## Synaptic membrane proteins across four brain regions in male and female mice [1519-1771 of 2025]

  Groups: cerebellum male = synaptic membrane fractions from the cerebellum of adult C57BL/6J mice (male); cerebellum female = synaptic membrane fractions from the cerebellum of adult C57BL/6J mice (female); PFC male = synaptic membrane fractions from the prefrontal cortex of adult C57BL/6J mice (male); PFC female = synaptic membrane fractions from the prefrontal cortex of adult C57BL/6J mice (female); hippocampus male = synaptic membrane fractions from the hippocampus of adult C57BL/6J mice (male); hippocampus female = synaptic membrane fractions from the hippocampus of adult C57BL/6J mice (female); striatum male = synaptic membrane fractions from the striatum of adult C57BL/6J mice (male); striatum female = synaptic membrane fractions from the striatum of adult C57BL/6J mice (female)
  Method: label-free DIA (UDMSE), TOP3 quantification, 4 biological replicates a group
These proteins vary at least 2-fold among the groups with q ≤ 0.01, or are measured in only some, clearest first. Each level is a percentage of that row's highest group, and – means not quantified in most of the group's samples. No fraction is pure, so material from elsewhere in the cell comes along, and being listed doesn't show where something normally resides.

gene_name,protein,cerebellum male,cerebellum female,PFC male,PFC female,hippocampus male,hippocampus female,striatum male,striatum female
D1Pas1,Putative ATP-dependent RNA helicase Pl10,69,83,45,53,63,100,34,31
Rps5,Small ribosomal subunit protein uS7,82,73,34,33,41,58,41,100
Ddx3x,ATP-dependent RNA helicase DDX3X,43,82,51,63,30,34,67,100
Wars1,"Tryptophan--tRNA ligase, cytoplasmic",95,100,54,48,49,52,73,70
Hgs,Hepatocyte growth factor-regulated tyrosine kinase substrate,81,100,45,16,82,89,–,–
Ptbp2,Polypyrimidine tract-binding protein 2,77,88,50,49,31,22,58,100
Dhodh,"Dihydroorotate dehydrogenase (quinone), mitochondrial",41,43,86,70,57,49,98,100
Pcnt,Pericentrin,94,93,66,42,100,99,41,37
Fam177a1,Protein FAM177A1,93,90,76,73,100,99,37,37
Kcna1,Potassium voltage-gated channel subfamily A member 1,100,90,41,56,67,74,89,95
Asap1,"Arf-GAP with SH3 domain, ANK repeat and PH domain-containing protein 1",46,54,93,100,88,78,45,38
Naip5,Baculoviral IAP repeat-containing protein 1e,42,39,43,36,100,96,52,46
Mtfr1l,Mitochondrial fission regulator 1-like,56,49,100,87,55,59,44,43
Sh3glb1,Endophilin-B1,31,21,58,–,–,–,100,93
Eef1e1,Eukaryotic translation elongation factor 1 epsilon-1,–,–,35,35,–,34,86,100
Actr1b,Beta-centractin,76,92,54,47,58,54,100,94
Slc4a7,Sodium bicarbonate cotransporter 3,40,31,48,63,86,100,93,93
Ptprn2,Receptor-type tyrosine-protein phosphatase N2,100,93,48,38,46,41,36,35
Rrbp1,Ribosome-binding protein 1,74,100,75,90,51,62,39,43
Ecpas,Proteasome adapter and scaffold protein ECM29,100,88,74,72,42,45,80,74
Pgap1,GPI inositol-deacylase,66,48,30,33,–,–,81,100
Shmt2,"Serine hydroxymethyltransferase, mitochondrial",90,100,86,89,55,47,57,53
Snx6,Sorting nexin-6,89,100,61,50,55,53,39,36
Stim1,Stromal interaction molecule 1,92,100,49,51,54,52,64,69
Hnrnpab,Heterogeneous nuclear ribonucleoprotein A/B,81,100,43,54,44,41,30,53
Pygl,"Glycogen phosphorylase, liver form",–,–,48,52,100,96,49,41
Cand1,Cullin-associated NEDD8-dissociated protein 1,79,100,48,51,57,66,66,65
Nubpl,Iron-sulfur cluster transfer protein NUBPL,34,29,89,100,–,–,97,98
Slc2a1,"Solute carrier family 2, facilitated glucose transporter member 1",85,86,67,70,84,100,46,47
Ctnnd1,Catenin delta-1,49,50,100,95,79,76,58,58
Surf1,Surfeit locus protein 1,45,34,78,61,44,47,97,100
Echdc1,Ethylmalonyl-CoA decarboxylase,51,46,38,30,–,–,100,75
Ccdc47,PAT complex subunit CCDC47,58,56,90,100,60,67,44,48
Acsf2,"Medium-chain acyl-CoA ligase ACSF2, mitochondrial",47,40,41,56,32,34,77,100
Sema4d,Semaphorin-4D,29,28,30,51,100,55,21,24
Ran,GTP-binding nuclear protein Ran,82,100,69,70,72,81,28,29
Sh3glb2,Endophilin-B2,100,73,54,44,60,46,46,43
Dnajb2,DnaJ homolog subfamily B member 2,100,92,53,53,44,43,46,48
Naxd,ATP-dependent (S)-NAD(P)H-hydrate dehydratase,75,80,90,91,58,49,99,100
Camsap3,Calmodulin-regulated spectrin-associated protein 3,28,26,43,39,58,56,68,100
Dpm1,Dolichol-phosphate mannosyltransferase subunit 1,95,100,54,39,97,99,58,55
Nfia,Nuclear factor 1 A-type,65,100,–,–,–,–,37,22
Ak1,Adenylate kinase isoenzyme 1,100,74,52,46,30,29,40,34
Ist1,IST1 homolog,47,48,86,93,79,100,76,80
Vps13a,Intermembrane lipid transfer protein VPS13A,66,73,93,80,95,100,42,44
Ociad1,OCIA domain-containing protein 1,44,48,92,84,75,74,91,100
Adcy1,Adenylate cyclase type 1,97,82,38,53,63,68,100,95
Tf,Serotransferrin,54,42,51,53,29,28,100,52
Hdhd3,Haloacid dehalogenase-like hydrolase domain-containing protein 3,–,–,33,26,–,–,100,97
Tubb5,Tubulin beta-5 chain,46,55,78,95,96,100,66,64
Mb21d2,Nucleotidyltransferase MB21D2,64,65,100,93,44,50,83,78
Fat4,Protocadherin Fat 4,100,23,44,30,64,52,35,38
Clic4,Chloride intracellular channel protein 4,95,100,28,50,–,–,66,46
Mrps27,Small ribosomal subunit protein mS27,46,56,97,100,73,79,70,72
Sdcbp,Syntenin-1,62,70,74,84,84,100,42,51
Znf638,Zinc finger protein 638,90,100,71,66,44,43,31,–
Fmnl2,Formin-like protein 2,96,100,74,62,39,33,48,50
Cops6,COP9 signalosome complex subunit 6,51,71,28,37,–,–,100,88
Sema7a,Semaphorin-7A,100,89,38,63,43,57,39,41
H2ax,Histone H2AX,89,100,20,15,33,29,62,66
Pycr2,Pyrroline-5-carboxylate reductase 2,39,47,81,71,91,100,68,67
Magi1,"Membrane-associated guanylate kinase, WW and PDZ domain-containing protein 1",22,39,77,49,81,100,–,–
Dusp3,Dual specificity protein phosphatase 3,54,48,84,58,54,44,100,92
Cdc42,Cell division control protein 42 homolog,95,81,95,85,69,47,100,100
Timmdc1,"Complex I assembly factor TIMMDC1, mitochondrial",39,41,100,85,69,66,79,90
Gatd3,"Glutamine amidotransferase-like class 1 domain-containing protein 3, mitochondrial",95,71,100,86,84,81,55,48
Hivep2,Transcription factor HIVEP2,58,35,64,54,60,53,88,100
Rras,Ras-related protein R-Ras,98,100,43,38,63,76,–,–
Rab39b,Ras-related protein Rab-39B,50,43,68,59,48,45,100,99
Hmcn1,Hemicentin-1,38,36,93,100,81,99,79,97
Cpt1c,Palmitoyl thioesterase CPT1C,40,43,93,100,88,73,73,72
Hnrnpa1,Heterogeneous nuclear ribonucleoprotein A1,83,100,59,70,55,59,32,46
Psmd5,26S proteasome non-ATPase regulatory subunit 5,100,96,45,42,71,59,67,66
Vwa8,von Willebrand factor A domain-containing protein 8,100,96,69,78,77,60,61,36
H1-3,Histone H1.3,89,100,31,36,45,36,49,32
Cdc42bpa,Serine/threonine-protein kinase MRCK alpha,82,100,52,64,38,35,86,83
Rps19,Small ribosomal subunit protein eS19,42,38,100,68,43,36,71,70
Lypla2,Acyl-protein thioesterase 2,48,–,34,34,47,–,91,100
Jup,Junction plakoglobin,36,52,83,81,85,100,63,66
Eif4b,Eukaryotic translation initiation factor 4B,100,93,45,46,72,65,43,55
Csmd1,CUB and sushi domain-containing protein 1,39,31,97,52,100,69,56,60
Cplx1,Complexin-1,100,64,47,76,29,39,72,73
Dnah12,Dynein axonemal heavy chain 12,50,44,45,43,42,41,100,83
Clasp1,CLIP-associating protein 1,54,63,65,60,47,46,96,100
Cpm,Carboxypeptidase M,100,68,30,36,37,–,49,54
Ik,Protein Red,81,100,34,37,–,–,–,–
Pafah1b2,Platelet-activating factor acetylhydrolase IB subunit alpha2,72,40,25,21,21,–,100,84
RTRAF,"RNA transcription, translation and transport factor protein",100,94,43,64,49,41,64,66
Etfb,Electron transfer flavoprotein subunit beta,100,84,60,60,58,51,46,48
Twf1,Twinfilin-1,100,81,51,49,53,43,68,59
Hnrnpl,Heterogeneous nuclear ribonucleoprotein L,60,100,27,38,31,24,30,52
Aldh1b1,"Aldehyde dehydrogenase X, mitochondrial",27,38,66,43,59,61,97,100
Strn,Striatin,48,55,90,94,93,100,68,71
Spta1,"Spectrin alpha chain, erythrocytic 1",92,60,70,100,85,83,38,53
Sptb,"Spectrin beta chain, erythrocytic",92,100,44,46,71,81,51,47
Stoml2,"Stomatin-like protein 2, mitochondrial",53,55,100,87,54,46,51,45
Ap2a2,AP-2 complex subunit alpha-2,88,100,80,80,79,79,48,46
Fat3,Protocadherin Fat 3,100,100,84,61,57,41,96,70
Cyth2,Cytohesin-2,40,50,100,98,97,98,55,51
Atl1,Atlastin-1,56,49,80,86,100,86,93,98
Ak2,"Adenylate kinase 2, mitochondrial",100,98,100,88,68,65,47,45
C3,Complement C3,48,85,43,100,–,–,–,21
Agk,"Acylglycerol kinase, mitochondrial",54,50,76,86,51,45,92,100
Myo1c,Unconventional myosin-Ic,82,100,71,82,71,83,45,31
Atcay,Caytaxin,100,98,89,82,66,38,57,53
Slc25a42,Mitochondrial coenzyme A transporter SLC25A42,–,–,21,20,–,–,88,100
Fkbp1a,Peptidyl-prolyl cis-trans isomerase FKBP1A,48,47,42,35,37,48,100,96
Ahsa1,Activator of 90 kDa heat shock protein ATPase homolog 1,71,74,59,58,48,42,99,100
Abca2,ATP-binding cassette sub-family A member 2,68,89,60,68,46,36,100,100
Dop1a,Protein DOP1A,39,48,57,39,80,49,100,92
Mob4,MOB-like protein phocein,44,63,39,38,63,57,94,100
Bltp2,Bridge-like lipid transfer protein family member 2,43,24,49,48,60,63,77,100
Tecr,Very-long-chain enoyl-CoA reductase,53,46,48,47,58,58,100,100
Pdlim5,PDZ and LIM domain protein 5,100,98,45,58,76,66,69,63
Glrx2,"Glutaredoxin-2, mitochondrial",20,–,39,27,–,–,98,100
Dars1,"Aspartate--tRNA ligase, cytoplasmic",92,90,42,36,90,100,47,52
Atp5pd,"ATP synthase peripheral stalk subunit d, mitochondrial",78,74,95,100,55,43,86,97
Hip1,Huntingtin-interacting protein 1,62,58,91,100,45,37,65,64
Emc2,ER membrane protein complex subunit 2,92,94,62,65,91,100,43,45
Hspa1a,Heat shock 70 kDa protein 1A,65,55,77,61,100,89,46,44
Sec23a,Protein transport protein Sec23A,100,86,72,65,37,34,63,65
Rprd2,Regulation of nuclear pre-mRNA domain-containing protein 2,94,100,51,79,73,60,–,36
Agpat3,1-acyl-sn-glycerol-3-phosphate acyltransferase gamma,100,98,59,52,48,65,55,55
Tmod1,Tropomodulin-1,45,44,93,100,87,79,42,44
Tmem30a,Cell cycle control protein 50A,37,36,78,76,100,83,42,46
Exoc3,Exocyst complex component 3,58,55,39,39,100,85,53,51
Slc12a9,Solute carrier family 12 member 9,45,56,43,44,100,74,59,59
Chd1,Chromodomain-helicase-DNA-binding protein 1,73,38,81,100,67,56,43,20
Bpnt1,"3'(2'),5'-bisphosphate nucleotidase 1",73,52,68,62,61,43,100,97
Vps16,Vacuolar protein sorting-associated protein 16 homolog,63,62,67,68,45,49,95,100
Cnnm2,Metal transporter CNNM2,26,23,35,36,31,31,100,93
Dnajc19,Mitochondrial import inner membrane translocase subunit TIM14,64,67,73,65,28,–,100,94
Arf5,ADP-ribosylation factor 5,94,74,60,66,47,42,100,94
Actn4,Alpha-actinin-4,43,43,100,75,83,70,62,63
Mrps23,Small ribosomal subunit protein mS23,43,45,78,94,44,48,92,100
Ldha,L-lactate dehydrogenase A chain,76,63,66,71,48,55,100,95
Rps24,Small ribosomal subunit protein eS24,83,83,76,79,58,42,93,100
Sik3,Serine/threonine-protein kinase SIK3,44,42,57,59,83,100,78,85
Rars1,"Arginine--tRNA ligase, cytoplasmic",93,100,43,31,26,–,–,97
Rnf14,E3 ubiquitin-protein ligase RNF14,51,46,62,63,89,77,100,100
Upf1,Regulator of nonsense transcripts 1,76,100,39,47,81,85,48,55
Ppp2r1b,Serine/threonine-protein phosphatase 2A 65 kDa regulatory subunit A beta isoform,100,100,95,55,92,44,42,35
Pygb,"Glycogen phosphorylase, brain form",100,94,63,48,80,80,81,73
Ppif,"Peptidyl-prolyl cis-trans isomerase F, mitochondrial",93,77,53,60,40,35,100,88
Ndufaf4,NADH dehydrogenase [ubiquinone] 1 alpha subcomplex assembly factor 4,39,38,46,30,48,56,100,94
Crk,Adapter molecule crk,100,72,45,46,42,36,74,62
Mrps18b,Small ribosomal subunit protein mS40,56,54,100,86,52,31,59,77
Adgrl2,Adhesion G protein-coupled receptor L2,82,88,100,100,68,81,50,44
Faim2,Protein lifeguard 2,44,53,83,93,100,94,43,39
Rgs7bp,Regulator of G-protein signaling 7-binding protein,51,47,74,63,67,64,100,98
Eppk1,Epiplakin,46,42,75,68,83,76,100,88
Lama2,Laminin subunit alpha-2,69,78,36,47,100,93,47,43
Eif2s3x,"Eukaryotic translation initiation factor 2 subunit 3, X-linked",71,100,64,72,46,60,61,73
Tcerg1,Transcription elongation regulator 1,49,42,68,57,–,–,100,96
Csnk2a2,Casein kinase II subunit alpha',–,–,43,37,28,34,100,98
Dapk1,Death-associated protein kinase 1,64,61,100,93,64,50,33,37
Atp1a4,Sodium/potassium-transporting ATPase subunit alpha-4,76,97,73,100,42,40,44,48
Rpsa,Small ribosomal subunit protein uS2,84,100,47,30,36,38,46,47
Gpd1l,Glycerol-3-phosphate dehydrogenase 1-like protein,55,45,83,93,75,75,93,100
Slc12a4,Solute carrier family 12 member 4,100,77,47,39,–,–,56,42
Hadhb,"Trifunctional enzyme subunit beta, mitochondrial",74,66,74,63,48,45,98,100
Vdac3,Non-selective voltage-gated ion channel VDAC3,69,58,87,75,60,49,96,100
Eif3a,Eukaryotic translation initiation factor 3 subunit A,65,79,46,42,42,46,96,100
Trip12,E3 ubiquitin-protein ligase TRIP12,72,82,71,79,93,100,47,43
Cage1,Cancer-associated gene 1 protein homolog,61,56,100,96,71,69,47,39
Gnat1,Guanine nucleotide-binding protein G(t) subunit alpha-1,52,67,100,86,48,41,76,76
Rpl10,Large ribosomal subunit protein uL16,87,100,65,69,44,64,56,55
Ranbp1,Ran-specific GTPase-activating protein,81,100,49,54,39,51,–,–
Rhoc,Rho-related GTP-binding protein RhoC,100,73,29,30,43,49,38,43
Faf2,FAS-associated factor 2,83,77,100,89,64,48,86,84
Fdxr,"NADPH:adrenodoxin oxidoreductase, mitochondrial",84,76,100,87,79,–,45,44
Ptn,Pleiotrophin,34,35,52,78,83,78,89,100
Rab5c,Ras-related protein Rab-5C,73,59,86,86,71,50,100,96
Mrps2,Small ribosomal subunit protein uS2m,29,–,49,39,–,–,73,100
Flnb,Filamin-B,48,47,100,63,–,–,–,21
Srgap3,SLIT-ROBO Rho GTPase-activating protein 3,52,51,53,51,90,100,50,45
Tomm40,Mitochondrial import receptor subunit TOM40 homolog,53,50,99,100,81,64,96,97
Tfrc,Transferrin receptor protein 1,40,40,100,82,84,77,93,88
Usp24,Ubiquitin carboxyl-terminal hydrolase 24,58,53,88,45,100,56,27,30
Mtdh,Protein LYRIC,67,85,88,100,89,93,42,45
Gng13,Guanine nucleotide-binding protein G(I)/G(S)/G(O) subunit gamma-13,38,57,70,100,86,78,71,63
Tmem33,Transmembrane protein 33,65,66,57,49,86,78,93,100
Nlgn2,Neuroligin-2,82,81,100,98,49,53,56,56
Asah1,Acid ceramidase,39,37,72,100,28,70,66,74
Rapgef4,Rap guanine nucleotide exchange factor 4,89,89,83,97,94,100,47,49
Parp1,Poly [ADP-ribose] polymerase 1,75,86,51,42,90,100,40,43
Ilf2,Interleukin enhancer-binding factor 2,77,100,35,40,40,41,39,55
Psmd12,26S proteasome non-ATPase regulatory subunit 12,100,93,87,73,58,48,51,45
Slc25a31,ADP/ATP translocase 4,68,57,74,65,48,49,99,100
Endod1,Endonuclease domain-containing 1 protein,99,100,73,63,85,95,51,50
Tex2,Testis-expressed protein 2,44,47,100,82,91,83,71,63
Rttn,Rotatin,85,100,53,47,47,44,69,79
Fam131b,Protein FAM131B,100,75,71,70,61,74,49,46
Hsbp1,Heat shock factor-binding protein 1,34,33,43,50,100,84,–,–
Vps11,Vacuolar protein sorting-associated protein 11 homolog,41,42,44,52,46,47,91,100
Rab35,Ras-related protein Rab-35,67,64,82,89,45,48,100,97
Pdia4,Protein disulfide-isomerase A4,55,61,74,84,87,100,49,53
Fermt2,Fermitin family homolog 2,82,100,63,57,46,47,61,56
Dnmt1,DNA (cytosine-5)-methyltransferase 1,75,100,27,29,–,–,–,–
Smap2,Stromal membrane-associated protein 2,72,45,90,83,100,63,59,48
Limch1,LIM and calponin homology domains-containing protein 1,100,93,64,54,60,64,49,46
Nfs1,Cysteine desulfurase,40,42,100,78,46,40,58,54
Acsl1,Long-chain-fatty-acid--CoA ligase 1,54,47,94,100,60,60,75,90
Tln1,Talin-1,43,43,100,80,45,46,93,94
Map2k1,Dual specificity mitogen-activated protein kinase kinase 1,50,60,40,39,48,49,100,90
Mog,Myelin-oligodendrocyte glycoprotein,93,96,47,59,59,52,93,100
Fabp5,Fatty acid-binding protein 5,100,72,69,56,79,88,50,43
Cox7c,"Cytochrome c oxidase subunit 7C, mitochondrial",–,–,35,32,–,–,98,100
H4c1,Histone H4,97,100,39,31,60,58,50,52
Prkcd,Protein kinase C delta type,67,55,63,63,47,49,100,85
Lin7c,Protein lin-7 homolog C,100,98,37,55,92,99,48,51
Bcap31,B-cell receptor-associated protein 31,95,100,65,57,65,64,46,39
Caprin1,Caprin-1,78,100,74,84,55,61,80,25
Coq9,"Ubiquinone biosynthesis protein COQ9, mitochondrial",89,88,86,100,73,57,43,48
Rnf213,E3 ubiquitin-protein ligase RNF213,79,93,82,100,100,89,44,57
Cds2,Phosphatidate cytidylyltransferase 2,93,100,78,92,53,81,47,51
Pitpnb,Phosphatidylinositol transfer protein beta isoform,–,–,–,25,–,–,100,89
Pmpca,Mitochondrial-processing peptidase subunit alpha,49,52,73,81,51,58,100,95
Snx27,Sorting nexin-27,90,100,46,40,74,78,59,54
Snx2,Sorting nexin-2,92,100,66,57,45,50,73,54
Atp5pf,"ATP synthase peripheral stalk subunit F6, mitochondrial",78,77,32,52,36,26,77,100
Fus,RNA-binding protein FUS,97,100,51,55,47,46,79,89
Col11a2,Collagen alpha-2(XI) chain,40,60,88,100,59,96,32,35
Dock5,Dedicator of cytokinesis protein 5,82,100,53,70,76,93,33,33
Obscn,Obscurin,53,62,45,45,100,97,48,52
Rsu1,Ras suppressor protein 1,79,82,38,27,–,–,100,91
Dip2b,Disco-interacting protein 2 homolog B,78,100,43,45,47,48,68,84
Retreg2,Reticulophagy regulator 2,97,100,49,53,49,61,30,30
Dhrs1,Dehydrogenase/reductase SDR family member 1,62,100,61,67,48,50,68,61
Aimp2,Aminoacyl tRNA synthase complex-interacting multifunctional protein 2,51,40,28,28,–,–,94,100
Ube2l3,Ubiquitin-conjugating enzyme E2 L3,79,51,47,42,51,48,100,94
Pdap1,28 kDa heat- and acid-stable phosphoprotein,71,100,30,53,39,41,–,–
Prxl2a,Peroxiredoxin-like 2A,98,100,75,74,51,43,93,93
Kdm5a,Lysine-specific demethylase 5A,42,60,33,27,62,100,54,51
Lamtor1,Ragulator complex protein LAMTOR1,70,100,95,92,60,72,38,42
Eif3c,Eukaryotic translation initiation factor 3 subunit C,80,79,45,66,35,45,63,100
Phyhip,Phytanoyl-CoA hydroxylase-interacting protein,91,100,50,43,46,47,63,58
Srgap2,SLIT-ROBO Rho GTPase-activating protein 2,86,78,69,58,57,44,96,100
Ccdc136,Coiled-coil domain-containing protein 136,62,70,80,70,100,95,54,48
Tmx1,Thioredoxin-related transmembrane protein 1,70,57,60,67,53,44,100,98
Gria1,Glutamate receptor 1,58,50,74,67,81,100,95,90
Apbb1,Amyloid beta precursor protein binding family B member 1,44,27,62,65,60,100,72,63
Bckdk,Branched-chain alpha-ketoacid dehydrogenase kinase,65,57,86,100,51,40,71,76
Slc17a6,Vesicular glutamate transporter 2,43,33,82,51,92,100,94,89
Tbc1d10b,TBC1 domain family member 10B,42,57,39,49,90,100,46,49
Hcn2,Potassium/sodium hyperpolarization-activated cyclic nucleotide-gated channel 2,86,84,54,75,76,100,42,51
Gart,Trifunctional purine biosynthetic protein adenosine-3,78,91,52,44,53,49,100,96
Prrt2,Proline-rich transmembrane protein 2,100,89,57,60,70,73,46,43
Rab24,Ras-related protein Rab-24,78,70,100,88,91,98,50,57
Eif4g2,Eukaryotic translation initiation factor 4 gamma 2,60,61,50,44,48,56,100,91
Me1,NADP-dependent malic enzyme,81,65,97,98,51,43,97,100
Calu,Calumenin,90,90,50,63,100,90,72,83
Impact,Protein IMPACT,45,53,74,74,85,100,76,73